# Whole-cell proteome of human Caco-2 colorectal cancer cells expressing FLAG-KRAS G12D under different culture stimuli

Caco-2 human colorectal adenocarcinoma cells were transiently transfected with FLAG-tagged KRAS G12D, an oncogenic mutant locked largely in the active GTP-bound state. They were then kept for 18 h in serum-free minimal medium, either alone or with IL-6, TNF-α, prostaglandin E2, EGF or DMOG (a prolyl-hydroxylase inhibitor that stabilizes HIF, mimicking hypoxia), each at 20 ng/ml. Non-transfected, unstimulated cells serve as a baseline. These stimuli were chosen to mimic inflammatory, growth-factor and hypoxic conditions found in the colon and in colorectal tumours.

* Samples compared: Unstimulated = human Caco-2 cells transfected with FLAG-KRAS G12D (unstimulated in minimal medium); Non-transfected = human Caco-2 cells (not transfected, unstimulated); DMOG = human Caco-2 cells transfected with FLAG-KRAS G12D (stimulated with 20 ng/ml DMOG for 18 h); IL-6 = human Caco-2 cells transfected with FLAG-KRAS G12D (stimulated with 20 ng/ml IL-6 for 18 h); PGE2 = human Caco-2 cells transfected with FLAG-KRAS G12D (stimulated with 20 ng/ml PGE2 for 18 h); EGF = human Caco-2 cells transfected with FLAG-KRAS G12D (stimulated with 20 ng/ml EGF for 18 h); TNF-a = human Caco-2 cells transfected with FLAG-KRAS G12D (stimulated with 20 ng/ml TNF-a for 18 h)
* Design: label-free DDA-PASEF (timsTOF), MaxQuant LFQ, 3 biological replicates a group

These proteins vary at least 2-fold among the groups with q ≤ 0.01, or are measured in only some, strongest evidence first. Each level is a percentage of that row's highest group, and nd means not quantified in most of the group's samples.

| gene | accession | protein name | Unstimulated | Non-transfected | DMOG | IL-6 | PGE2 | EGF | TNF-a |
| --- | --- | --- | --- | --- | --- | --- | --- | --- | --- |
| TRIM14 | Q14142 | Tripartite motif-containing protein 14 | 97 | 77 | 96 | 100 | 84 | 100 | 11 |
| KRAS | P01116 | GTPase KRas | 65 | 23 | 63 | 100 | 68 | 62 | 83 |
| H4C1 | P62805 | Histone H4 | 39 | 45 | 41 | 44 | 36 | 40 | 100 |
| SCRN2 | Q96FV2 | Secernin-2 | 88 | 100 | 75 | 80 | 64 | 23 | nd |
| NDUFB9 | Q9Y6M9 | NADH dehydrogenase [ubiquinone] 1 beta subcomplex subunit 9 | 61 | 22 | 75 | 86 | 91 | 100 | 88 |
| MRPS22 | P82650 | Small ribosomal subunit protein mS22 | 85 | 46 | 80 | 73 | 100 | 72 | 91 |
| UBE2S | Q16763 | Ubiquitin-conjugating enzyme E2 S | 78 | 49 | 73 | 86 | 78 | 100 | 95 |

Total KRAS is lowest in the non-transfected cells and higher in all transfected groups, as expected from the added transgene; the protein-level value combines exogenous and endogenous KRAS. Among the culture stimuli, the clearest changes are TRIM14, which falls sharply with TNF-α, and secernin-2, which was not detected in TNF-α-treated cells and was low with EGF. The three replicates per group are separate cultures of the one cell line, not independent individuals.